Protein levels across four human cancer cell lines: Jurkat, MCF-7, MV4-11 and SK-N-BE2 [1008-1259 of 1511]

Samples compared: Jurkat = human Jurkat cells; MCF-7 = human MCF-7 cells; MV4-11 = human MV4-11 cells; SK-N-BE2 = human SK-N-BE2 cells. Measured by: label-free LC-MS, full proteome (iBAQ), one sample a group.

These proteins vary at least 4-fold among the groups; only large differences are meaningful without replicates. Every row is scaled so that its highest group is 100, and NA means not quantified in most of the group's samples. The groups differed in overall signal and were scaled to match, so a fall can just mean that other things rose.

| gene | accession | description | Jurkat | MCF-7 | MV4-11 | SK-N-BE2 |
| --- | --- | --- | --- | --- | --- | --- |
| DOCK7 | Q96N67 | Dedicator of cytokinesis protein 7 | 35 | 28 | 11 | 100 |
| ZNF217 | O75362 | Zinc finger protein 217 | 20 | 100 | 17 | 5 |
| DERPC | P0CG12 | Decreased expression in renal and prostate cancer protein | 100 | 62 | 22 | 34 |
| EMB | Q6PCB8 | Embigin | 40 | 8 | 100 | NA |
| SLC27A6 | Q9Y2P4 | Long-chain fatty acid transport protein 6 | NA | 12 | NA | 100 |
| HLTF | Q14527 | Helicase-like transcription factor | 100 | 91 | 15 | 61 |
| SNX8 | Q9Y5X2 | Sorting nexin-8 | 34 | 39 | 23 | 100 |
| WIZ | O95785 | Protein Wiz | 17 | 85 | 43 | 100 |
| COQ7 | Q99807 | NADPH-dependent 3-demethoxyubiquinone 3-hydroxylase, mitochondrial | 16 | 100 | 88 | 56 |
| COMMD9 | Q9P000 | COMM domain-containing protein 9 | 100 | 22 | 46 | 39 |
| NME4 | O00746 | Nucleoside diphosphate kinase, mitochondrial | 42 | 15 | 27 | 100 |
| MRPL10 | Q7Z7H8 | Large ribosomal subunit protein uL10m | 13 | 68 | 100 | 56 |
| MECR | Q9BV79 | Enoyl-[acyl-carrier-protein] reductase, mitochondrial | 85 | 22 | 100 | 85 |
| CNPY3 | Q9BT09 | Protein canopy homolog 3 | 46 | 100 | 20 | 46 |
| TCAF1 | Q9Y4C2 | TRPM8 channel-associated factor 1 | 10 | 48 | 2 | 100 |
| ABCB10 | Q9NRK6 | ATP-binding cassette sub-family B member 10, mitochondrial | 20 | 3 | 100 | 26 |
| CARS2 | Q9HA77 | Probable cysteine--tRNA ligase, mitochondrial | 16 | 8 | 100 | 26 |
| SLC16A1 | P53985 | Monocarboxylate transporter 1 | 100 | 24 | 67 | 28 |
| MRPL41 | Q8IXM3 | Large ribosomal subunit protein mL41 | 25 | 83 | 100 | 55 |
| MINPP1 | Q9UNW1 | Multiple inositol polyphosphate phosphatase 1 | 15 | 100 | 5 | 47 |
| HOOK3 | Q86VS8 | Protein Hook homolog 3 | 83 | 9 | 100 | 87 |
| FAM76B | Q5HYJ3 | Protein FAM76B | 30 | 36 | 13 | 100 |
| PLOD1 | Q02809 | Procollagen-lysine,2-oxoglutarate 5-dioxygenase 1 | 21 | 75 | 58 | 100 |
| LPP | Q93052 | Lipoma-preferred partner | 100 | 79 | 25 | 49 |
| MND1 | Q9BWT6 | Meiotic nuclear division protein 1 homolog | 100 | 14 | 39 | 20 |
| MYH14 | Q7Z406 | Myosin-14 | 14 | 100 | 8 | 6 |
| IDH3G | P51553 | Isocitrate dehydrogenase [NAD] subunit gamma, mitochondrial | 8 | 100 | 89 | 32 |
| SRPK2 | P78362 | SRSF protein kinase 2 | 100 | 79 | 22 | 81 |
| AS3MT | Q9HBK9 | Arsenite methyltransferase | <1 | 12 | 5 | 100 |
| NOL3 | O60936 | Nucleolar protein 3 | 1 | 100 | NA | 54 |
| SYVN1 | Q86TM6 | E3 ubiquitin-protein ligase synoviolin | 16 | 69 | 69 | 100 |
| DOCK6 | Q96HP0 | Dedicator of cytokinesis protein 6 | 59 | 10 | 100 | 8 |
| ARPIN | Q7Z6K5 | Arpin | 19 | 32 | 10 | 100 |
| MGST3 | O14880 | Glutathione S-transferase 3, mitochondrial | 8 | 13 | 60 | 100 |
| PDLIM2 | Q96JY6 | PDZ and LIM domain protein 2 | 100 | 11 | 84 | 7 |
| MMAA | Q8IVH4 | Methylmalonic aciduria type A protein, mitochondrial | 100 | 29 | 40 | 7 |
| GIMAP1 | Q8WWP7 | GTPase IMAP family member 1 | 100 | 3 | 34 | 28 |
| BLOC1S5 | Q8TDH9 | Biogenesis of lysosome-related organelles complex 1 subunit 5 | 100 | 39 | 60 | 22 |
| DHRS7B | Q6IAN0 | Dehydrogenase/reductase SDR family member 7B | 13 | 45 | 100 | 9 |
| RMDN3 | Q96TC7 | Regulator of microtubule dynamics protein 3 | 4 | 6 | 60 | 100 |
| ACTMAP | Q5BKX5 | Actin maturation protease | 81 | 59 | 100 | 18 |
| SCG2 | P13521 | Secretogranin-2 | 2 | 9 | NA | 100 |
| SEC24D | O94855 | Protein transport protein Sec24D | 44 | 16 | 72 | 100 |
| DDX27 | Q96GQ7 | Probable ATP-dependent RNA helicase DDX27 | 40 | 100 | 41 | 21 |
| ACBD7 | Q8N6N7 | Acyl-CoA-binding domain-containing protein 7 | 100 | 89 | NA | 18 |
| P2RX4 | Q99571 | P2X purinoceptor 4 | 12 | 100 | 78 | NA |
| ABAT | P80404 | 4-aminobutyrate aminotransferase, mitochondrial | 21 | 100 | 1 | 5 |
| NUP133 | Q8WUM0 | Nuclear pore complex protein Nup133 | 38 | 15 | 100 | 53 |
| ARSA | P15289 | Arylsulfatase A | 20 | 10 | 100 | 14 |
| UQCRH | P07919 | Cytochrome b-c1 complex subunit 6, mitochondrial | 19 | 29 | 100 | 76 |
| NDUFB5 | O43674 | NADH dehydrogenase [ubiquinone] 1 beta subcomplex subunit 5, mitochondrial | 17 | 90 | 33 | 100 |
| RBMS1 | P29558 | RNA-binding motif, single-stranded-interacting protein 1 | 47 | 39 | 13 | 100 |
| BAG2 | O95816 | BAG family molecular chaperone regulator 2 | 100 | 16 | 60 | 71 |
| ELOVL5 | Q9NYP7 | Very long chain fatty acid elongase 5 | 100 | 72 | 23 | 36 |
| GPRIN1 | Q7Z2K8 | G protein-regulated inducer of neurite outgrowth 1 | 6 | 23 | 2 | 100 |
| ABR | Q12979 | Active breakpoint cluster region-related protein | 72 | 58 | 100 | 15 |
| BCL2L13 | Q9BXK5 | Bcl-2-like protein 13 | 48 | 10 | 100 | 69 |
| PRKCB | P05771 | Protein kinase C beta type | 82 | 6 | 100 | 3 |
| CXorf38 | Q8TB03 | Uncharacterized protein CXorf38 | 100 | 23 | 49 | 46 |
| SLC25A15 | Q9Y619 | Mitochondrial ornithine transporter 1 | 5 | 45 | 100 | 78 |
| STMN3 | Q9NZ72 | Stathmin-3 | 24 | 47 | 28 | 100 |
| NDRG4 | Q9ULP0 | Protein NDRG4 | NA | 1 | NA | 100 |
| MLF2 | Q15773 | Myeloid leukemia factor 2 | 100 | 51 | 25 | 63 |
| IKBIP | Q70UQ0 | Inhibitor of nuclear factor kappa-B kinase-interacting protein | 3 | 24 | 24 | 100 |
| UNG | P13051 | Uracil-DNA glycosylase | 83 | 100 | 21 | 41 |
| NUDT8 | Q8WV74 | Mitochondrial coenzyme A diphosphatase NUDT8 | 81 | 100 | 45 | 10 |
| UFSP2 | Q9NUQ7 | Ufm1-specific protease 2 | 27 | 100 | 22 | 72 |
| MUC1 | P15941 | Mucin-1 | 78 | 100 | 2 | NA |
| CALCOCO2 | Q13137 | Calcium-binding and coiled-coil domain-containing protein 2 | 31 | 10 | 100 | 16 |
| UNC13D | Q70J99 | Protein unc-13 homolog D | 78 | 13 | 100 | 8 |
| CCDC25 | Q86WR0 | Coiled-coil domain-containing protein 25 | 95 | 24 | 100 | 64 |
| CHCHD6 | Q9BRQ6 | MICOS complex subunit MIC25 | 77 | 22 | 28 | 100 |
| RPUSD3 | Q6P087 | Mitochondrial mRNA pseudouridine synthase RPUSD3 | 24 | 27 | 59 | 100 |
| ATP6V0A1 | Q93050 | V-type proton ATPase 116 kDa subunit a 1 | 16 | 38 | 17 | 100 |
| UBP1 | Q9NZI7 | Upstream-binding protein 1 | 8 | 51 | 100 | 76 |
| EPB41L2 | O43491 | Band 4.1-like protein 2 | 100 | <1 | 28 | 5 |
| PTPN2 | P17706 | Tyrosine-protein phosphatase non-receptor type 2 | 100 | 56 | 42 | 20 |
| NCF1C/NCF1/NCF1B | A8MVU1 | Putative neutrophil cytosol factor 1C | 1 | 17 | 100 | 9 |
| VAC14 | Q08AM6 | Protein VAC14 homolog | 58 | 100 | 53 | 23 |
| ZWINT | O95229 | Outer kinetochore KNL1 complex subunit ZWINT | 100 | 25 | 35 | 27 |
| AGPAT5 | Q9NUQ2 | 1-acyl-sn-glycerol-3-phosphate acyltransferase epsilon | 20 | 10 | 100 | 80 |
| TMEM192 | Q8IY95 | Transmembrane protein 192 | 16 | 36 | 100 | 37 |
| BIN1 | O00499 | Myc box-dependent-interacting protein 1 | 17 | 28 | 4 | 100 |
| SMAP2 | Q8WU79 | Stromal membrane-associated protein 2 | 28 | 23 | 100 | 70 |
| MAOA | P21397 | Amine oxidase [flavin-containing] A | 1 | 6 | NA | 100 |
| VPS37C | A5D8V6 | Vacuolar protein sorting-associated protein 37C | 100 | 39 | 6 | 23 |
| RUNX1 | Q01196 | Runt-related transcription factor 1 | 100 | <1 | 22 | NA |
| CCND3 | P30281 | G1/S-specific cyclin-D3 | 100 | 8 | 19 | 4 |
| PTGR1 | Q14914 | Prostaglandin reductase 1 | 1 | 19 | 100 | 48 |
| TAL1 | P17542 | T-cell acute lymphocytic leukemia protein 1 | 100 | NA | NA | 5 |
| TCEA3 | O75764 | Transcription elongation factor A protein 3 | <1 | 100 | NA | NA |
| CUEDC2 | Q9H467 | CUE domain-containing protein 2 | 100 | 58 | 16 | 71 |
| WIPF1 | O43516 | WAS/WASL-interacting protein family member 1 | 26 | <1 | 100 | 84 |
| MPP7 | Q5T2T1 | MAGUK p55 subfamily member 7 | <1 | 100 | NA | NA |
| NSMAF | Q92636 | Protein FAN | 36 | 15 | 100 | 16 |
| MAPKAPK3 | Q16644 | MAP kinase-activated protein kinase 3 | 100 | 15 | 88 | 9 |
| PRUNE1 | Q86TP1 | Exopolyphosphatase PRUNE1 | 48 | 100 | 13 | 26 |
| NEFM | P07197 | Neurofilament medium polypeptide | NA | 20 | <1 | 100 |
| SRC | P12931 | Proto-oncogene tyrosine-protein kinase Src | 34 | 100 | 24 | 84 |
| PTK2 | Q05397 | Focal adhesion kinase 1 | 31 | 68 | 24 | 100 |
| FLOT2 | Q14254 | Flotillin-2 | 52 | 100 | 23 | 73 |
| CD180 | Q99467 | CD180 antigen | <1 | NA | 100 | 8 |
| DDX49 | Q9Y6V7 | Probable ATP-dependent RNA helicase DDX49 | 26 | 21 | 100 | 70 |
| THAP4 | Q8WY91 | Peroxynitrite isomerase THAP4 | 82 | 100 | 47 | 19 |
| TMEM11 | P17152 | Transmembrane protein 11, mitochondrial | 26 | 27 | 17 | 100 |
| MRTFB | Q9ULH7 | Myocardin-related transcription factor B | 57 | 100 | 2 | 43 |
| INTS2 | Q9H0H0 | Integrator complex subunit 2 | 13 | 100 | 12 | 8 |
| NCOA5 | Q9HCD5 | Nuclear receptor coactivator 5 | 43 | 26 | 100 | 24 |
| THEMIS | Q8N1K5 | Protein THEMIS | 100 | NA | 11 | <1 |
| ERI1 | Q8IV48 | 3'-5' exoribonuclease 1 | 89 | 22 | 100 | 63 |
| THOC5 | Q13769 | THO complex subunit 5 | 100 | 72 | 40 | 24 |
| SMARCD1 | Q96GM5 | SWI/SNF-related matrix-associated actin-dependent regulator of chromatin subfamily D member 1 | 100 | 33 | 20 | 74 |
| SH3PXD2B | A1X283 | SH3 and PX domain-containing protein 2B | 5 | 31 | NA | 100 |
| TTC33 | Q6PID6 | Tetratricopeptide repeat protein 33 | 100 | 8 | 16 | 10 |
| NECTIN2 | Q92692 | Nectin-2 | 11 | 100 | 86 | 35 |
| FSD1 | Q9BTV5 | Fibronectin type III and SPRY domain-containing protein 1 | 47 | 33 | 5 | 100 |
| EPHX2 | P34913 | Bifunctional epoxide hydrolase 2 | 100 | 23 | 23 | 27 |
| ISCA1 | Q9BUE6 | Iron-sulfur cluster assembly 1 homolog, mitochondrial | 32 | 41 | 2 | 100 |
| FLOT1 | O75955 | Flotillin-1 | 44 | 48 | 22 | 100 |
| ZC2HC1A | Q96GY0 | Zinc finger C2HC domain-containing protein 1A | 6 | 16 | 5 | 100 |
| PPP1R18 | Q6NYC8 | Phostensin | 100 | 6 | 51 | 73 |
| ETV6 | P41212 | Transcription factor ETV6 | 82 | 4 | 100 | 23 |
| MTX2 | O75431 | Metaxin-2 | 29 | 10 | 73 | 100 |
| KIAA0930 | Q6ICG6 | Uncharacterized protein KIAA0930 | 13 | 2 | 100 | 15 |
| NAB2 | Q15742 | NGFI-A-binding protein 2 | 5 | 100 | 2 | 15 |
| SIL1 | Q9H173 | Nucleotide exchange factor SIL1 | 24 | 47 | 34 | 100 |
| GSTM2 | P28161 | Glutathione S-transferase Mu 2 | 18 | NA | <1 | 100 |
| RANBP3 | Q9H6Z4 | Ran-binding protein 3 | 75 | 22 | 100 | 73 |
| SCLY | Q96I15 | Selenocysteine lyase | 41 | 22 | 100 | 99 |
| ITGAV | P06756 | Integrin alpha-V | 16 | 68 | 5 | 100 |
| ALDH1L1 | O75891 | Cytosolic 10-formyltetrahydrofolate dehydrogenase | NA | NA | 100 | 6 |
| SQLE | Q14534 | Squalene monooxygenase | 20 | 100 | 21 | 38 |
| GATD1 | Q8NB37 | Glutamine amidotransferase-like class 1 domain-containing protein 1 | 26 | 70 | 100 | 7 |
| MRPL24 | Q96A35 | Large ribosomal subunit protein uL24m | 23 | 81 | 29 | 100 |
| HMCES | Q96FZ2 | Abasic site processing protein HMCES | 85 | 100 | 20 | 57 |
| SLC37A4 | O43826 | Glucose-6-phosphate exchanger SLC37A4 | 1 | 84 | 65 | 100 |
| NCK2 | O43639 | Cytoplasmic protein NCK2 | 22 | 75 | 35 | 100 |
| NUDT19 | A8MXV4 | Acyl-coenzyme A diphosphatase NUDT19 | 21 | 73 | 100 | 75 |
| NDUFC2/NDUFC2-KCTD14 | O95298 | NADH dehydrogenase [ubiquinone] 1 subunit C2 | 19 | 54 | 100 | 54 |
| AFDN | P55196 | Afadin | 16 | 100 | 32 | 45 |
| PLCXD3 | Q63HM9 | PI-PLC X domain-containing protein 3 | <1 | NA | 14 | 100 |
| PIK3R1 | P27986 | Phosphatidylinositol 3-kinase regulatory subunit alpha | 50 | 11 | 100 | 14 |
| ARK2N | Q96B23 | Protein ARK2N | 31 | 100 | 12 | 10 |
| BCHE | P06276 | Cholinesterase | <1 | 1 | NA | 100 |
| NT5E | P21589 | 5'-nucleotidase | <1 | 15 | <1 | 100 |
| GPSM1 | Q86YR5 | G-protein-signaling modulator 1 | 18 | 33 | 8 | 100 |
| TTC38 | Q5R3I4 | Tetratricopeptide repeat protein 38 | NA | 12 | 100 | 17 |
| Q6ZSR9 | Q6ZSR9 | Uncharacterized protein FLJ45252 | 88 | 21 | 100 | 80 |
| CDC42BPB | Q9Y5S2 | Serine/threonine-protein kinase MRCK beta | 14 | 100 | 7 | 40 |
| JUND | P17535 | Transcription factor JunD | 27 | 23 | 100 | 32 |
| CD248 | Q9HCU0 | Endosialin | NA | <1 | NA | 100 |
| RAP1GAP2 | Q684P5 | Rap1 GTPase-activating protein 2 | 100 | 6 | 14 | 38 |
| NEFH | P12036 | Neurofilament heavy polypeptide | NA | 2 | <1 | 100 |
| FNTB | P49356 | Protein farnesyltransferase subunit beta | 48 | 9 | 100 | 32 |
| CMTR1 | Q8N1G2 | Cap-specific mRNA (nucleoside-2'-O-)-methyltransferase 1 | 38 | 100 | 16 | 44 |
| IPO11 | Q9UI26 | Importin-11 | 85 | 82 | 24 | 100 |
| LIMA1 | Q9UHB6 | LIM domain and actin-binding protein 1 | 21 | 27 | 2 | 100 |
| YIF1A | O95070 | Protein YIF1A | 19 | 73 | 34 | 100 |
| MRC2 | Q9UBG0 | C-type mannose receptor 2 | 6 | 8 | 100 | 2 |
| RFLNB | Q8N5W9 | Refilin-B | 100 | 11 | 56 | 10 |
| TAB2 | Q9NYJ8 | TGF-beta-activated kinase 1 and MAP3K7-binding protein 2 | 14 | 24 | 21 | 100 |
| KCTD12 | Q96CX2 | BTB/POZ domain-containing protein KCTD12 | 17 | NA | 36 | 100 |
| EPHB4 | P54760 | Ephrin type-B receptor 4 | <1 | 100 | 2 | 6 |
| NADSYN1 | Q6IA69 | Glutamine-dependent NAD(+) synthetase | 52 | 69 | 100 | 13 |
| ARL6IP6 | Q8N6S5 | ADP-ribosylation factor-like protein 6-interacting protein 6 | 100 | 19 | 62 | 27 |
| MIS12 | Q9H081 | Protein MIS12 homolog | 100 | 18 | 33 | 11 |
| RRS1 | Q15050 | Ribosome biogenesis regulatory protein homolog | 13 | 72 | 100 | 68 |
| GGT1/GGT3P/GGT2P | P19440 | Glutathione hydrolase 1 proenzyme | 6 | 4 | 100 | 36 |
| TIMMDC1 | Q9NPL8 | Complex I assembly factor TIMMDC1, mitochondrial | 13 | 9 | 100 | 55 |
| SNTB1 | Q13884 | Beta-1-syntrophin | 10 | 11 | 100 | 9 |
| CASP6 | P55212 | Caspase-6 | 100 | 60 | 25 | <1 |
| KCT2 | Q8NC54 | Keratinocyte-associated transmembrane protein 2 | 9 | 44 | 100 | 25 |
| ARGLU1 | Q9NWB6 | Arginine and glutamate-rich protein 1 | 89 | 20 | 100 | 35 |
| MKI67 | P46013 | Proliferation marker protein Ki-67 | 62 | 100 | 64 | 20 |
| PTEN | P60484 | Phosphatidylinositol 3,4,5-trisphosphate 3-phosphatase and dual-specificity protein phosphatase PTEN | 21 | 51 | 100 | 40 |
| SLC2A1 | P11166 | Solute carrier family 2, facilitated glucose transporter member 1 | 22 | 100 | 39 | 17 |
| AGR2 | O95994 | Anterior gradient protein 2 homolog | 7 | 100 | <1 | NA |
| DTL | Q9NZJ0 | Denticleless protein homolog | 100 | 16 | 8 | 59 |
| CLU | P10909 | Clusterin | 9 | 100 | NA | 16 |
| ATL2 | Q8NHH9 | Atlastin-2 | 24 | 52 | 36 | 100 |
| GDPD1 | Q8N9F7 | Lysophospholipase D GDPD1 | 7 | NA | NA | 100 |
| PAK1 | Q13153 | Serine/threonine-protein kinase PAK 1 | 90 | 2 | 100 | NA |
| STK39 | Q9UEW8 | STE20/SPS1-related proline-alanine-rich protein kinase | 93 | 7 | 3 | 100 |
| IPO8 | O15397 | Importin-8 | 51 | 74 | 24 | 100 |
| RBFOX2 | O43251 | RNA binding protein fox-1 homolog 2 | 14 | 30 | 2 | 100 |
| PLCB3 | Q01970 | 1-phosphatidylinositol 4,5-bisphosphate phosphodiesterase beta-3 | 25 | 100 | 34 | 72 |
| SLFN5 | Q08AF3 | Schlafen family member 5 | 100 | 39 | 4 | <1 |
| NUP107 | P57740 | Nuclear pore complex protein Nup107 | 37 | 22 | 100 | 50 |
| NOVA1 | P51513 | RNA-binding protein Nova-1 | 7 | <1 | NA | 100 |
| FBXO3 | Q9UK99 | F-box only protein 3 | 35 | 100 | 57 | 9 |
| INPP5F | Q9Y2H2 | Phosphatidylinositide phosphatase SAC2 | 6 | 25 | 100 | 19 |
| FNDC3A | Q9Y2H6 | Fibronectin type-III domain-containing protein 3A | 12 | 12 | 29 | 100 |
| ATXN1 | P54253 | Ataxin-1 | NA | 100 | 3 | 47 |
| DENND3 | A2RUS2 | DENN domain-containing protein 3 | 21 | 20 | 100 | 20 |
| SVIP | Q8NHG7 | Small VCP/p97-interacting protein | 100 | 92 | 23 | 23 |
| HSDL1 | Q3SXM5 | Inactive hydroxysteroid dehydrogenase-like protein 1 | 100 | 80 | 12 | 61 |
| ABCD3 | P28288 | ATP-binding cassette sub-family D member 3 | 100 | 21 | 68 | 26 |
| TEX10 | Q9NXF1 | Testis-expressed protein 10 | 15 | 100 | 43 | 52 |
| LRRC1 | Q9BTT6 | Leucine-rich repeat-containing protein 1 | 14 | 100 | 2 | 2 |
| NQO2 | P16083 | Ribosyldihydronicotinamide dehydrogenase [quinone] | 71 | 24 | 100 | 53 |
| RPRD1A | Q96P16 | Regulation of nuclear pre-mRNA domain-containing protein 1A | 95 | 20 | 100 | 23 |
| ITGB5 | P18084 | Integrin beta-5 | 15 | 42 | 100 | 52 |
| CAMLG | P49069 | Guided entry of tail-anchored proteins factor CAMLG | 40 | 100 | 13 | 48 |
| GEMIN2 | O14893 | Gem-associated protein 2 | 56 | 100 | 16 | 84 |
| LRCH4 | O75427 | Leucine-rich repeat and calponin homology domain-containing protein 4 | 23 | 25 | 100 | 8 |
| DTWD1 | Q8N5C7 | tRNA-uridine aminocarboxypropyltransferase 1 | 6 | 100 | 14 | 6 |
| NCDN | Q9UBB6 | Neurochondrin | 19 | 61 | 30 | 100 |
| RNF213 | Q63HN8 | E3 ubiquitin-protein ligase RNF213 | 100 | 41 | 26 | 23 |
| TSKU | Q8WUA8 | Tsukushi | 15 | 18 | 95 | 100 |
| RRP15 | Q9Y3B9 | RRP15-like protein | 59 | 100 | 24 | 64 |
| HIP1R | O75146 | Huntingtin-interacting protein 1-related protein | 100 | 71 | 17 | 36 |
| GCC1 | Q96CN9 | GRIP and coiled-coil domain-containing protein 1 | 35 | 100 | 15 | 31 |
| SLC43A1 | O75387 | Large neutral amino acids transporter small subunit 3 | 9 | 4 | 100 | NA |
| FLAD1 | Q8NFF5 | FAD synthase | 6 | 75 | 36 | 100 |
| IKBKE | Q14164 | Inhibitor of nuclear factor kappa-B kinase subunit epsilon | 4 | NA | 100 | 4 |
| RBM47 | A0AV96 | RNA-binding protein 47 | 22 | 100 | NA | NA |
| EI24 | O14681 | Etoposide-induced protein 2.4 homolog | 91 | 100 | 25 | 41 |
| RAB24 | Q969Q5 | Ras-related protein Rab-24 | 20 | 22 | 53 | 100 |
| CRAT | P43155 | Carnitine O-acetyltransferase | 67 | 8 | 74 | 100 |
| PPDPF | Q9H3Y8 | Pancreatic progenitor cell differentiation and proliferation factor | 13 | 100 | 42 | 10 |
| NUP85 | Q9BW27 | Nuclear pore complex protein Nup85 | 16 | 26 | 100 | 13 |
| TBCC | Q15814 | Tubulin-specific chaperone C | 15 | 100 | 51 | 72 |
| ZNF326 | Q5BKZ1 | DBIRD complex subunit ZNF326 | 40 | 13 | 100 | 22 |
| CD209 | Q9NNX6 | CD209 antigen | <1 | 1 | 100 | NA |
| NUP160 | Q12769 | Nuclear pore complex protein Nup160 | 25 | 18 | 100 | 37 |
| GSDMD | P57764 | Gasdermin-D | 91 | 26 | 100 | 11 |
| CCPG1 | Q9ULG6 | Cell cycle progression protein 1 | <1 | 4 | 100 | 1 |
| VIPAS39 | Q9H9C1 | Spermatogenesis-defective protein 39 homolog | 27 | 100 | 32 | 20 |
| IFIT5 | Q13325 | Interferon-induced protein with tetratricopeptide repeats 5 | 47 | 11 | NA | 100 |
| RBPMS | Q93062 | RNA-binding protein with multiple splicing | 3 | 100 | 6 | 4 |
| RNF170 | Q96K19 | E3 ubiquitin-protein ligase RNF170 | 21 | 3 | 100 | 36 |
| NCAM2 | O15394 | Neural cell adhesion molecule 2 | 9 | 100 | 1 | 92 |
| RUSF1 | Q96GQ5 | RUS family member 1 | 100 | 41 | 9 | 71 |
| ARRB2 | P32121 | Beta-arrestin-2 | 100 | 22 | 26 | 29 |
| SLC38A1 | Q9H2H9 | Sodium-coupled neutral amino acid symporter 1 | 63 | 100 | 24 | 49 |
| METTL5 | Q9NRN9 | rRNA N(6)-adenosine-methyltransferase METTL5 | 100 | 23 | 77 | 45 |
| TSC22D1 | Q15714 | TSC22 domain family protein 1 | 100 | 16 | 10 | 5 |
| SLC25A20 | O43772 | Mitochondrial carnitine/acylcarnitine carrier protein | 22 | 11 | 100 | 44 |
| LRATD2 | Q96KN1 | Protein LRATD2 | <1 | 100 | <1 | NA |
| PGGT1B | P53609 | Geranylgeranyl transferase type-1 subunit beta | 58 | 17 | 100 | 53 |
| BLTP3A | Q6BDS2 | Bridge-like lipid transfer protein family member 3A | 16 | 13 | 100 | 10 |
| B3GAT3 | O94766 | Galactosylgalactosylxylosylprotein 3-beta-glucuronosyltransferase 3 | 61 | 15 | 100 | 72 |
| VPS13C | Q709C8 | Intermembrane lipid transfer protein VPS13C | 100 | 15 | 65 | 66 |
| ITGA1 | P56199 | Integrin alpha-1 | 5 | <1 | NA | 100 |
| IL1RAP | Q9NPH3 | Interleukin-1 receptor accessory protein | 8 | 2 | 100 | <1 |
| BCL11B | Q9C0K0 | B-cell lymphoma/leukemia 11B | 100 | 9 | 6 | NA |
| AGAP2 | Q99490 | Arf-GAP with GTPase, ANK repeat and PH domain-containing protein 2 | 100 | 15 | 42 | NA |
| SLC27A2 | O14975 | Long-chain fatty acid transport protein 2 | 17 | 100 | 25 | 31 |
| RAB43 | Q86YS6 | Ras-related protein Rab-43 | 100 | 20 | 41 | 4 |
| MPC2 | O95563 | Mitochondrial pyruvate carrier 2 | 46 | 23 | 100 | 32 |
| SNTB2 | Q13425 | Beta-2-syntrophin | 54 | 100 | 16 | 50 |
| ANLN | Q9NQW6 | Anillin | 36 | 62 | 24 | 100 |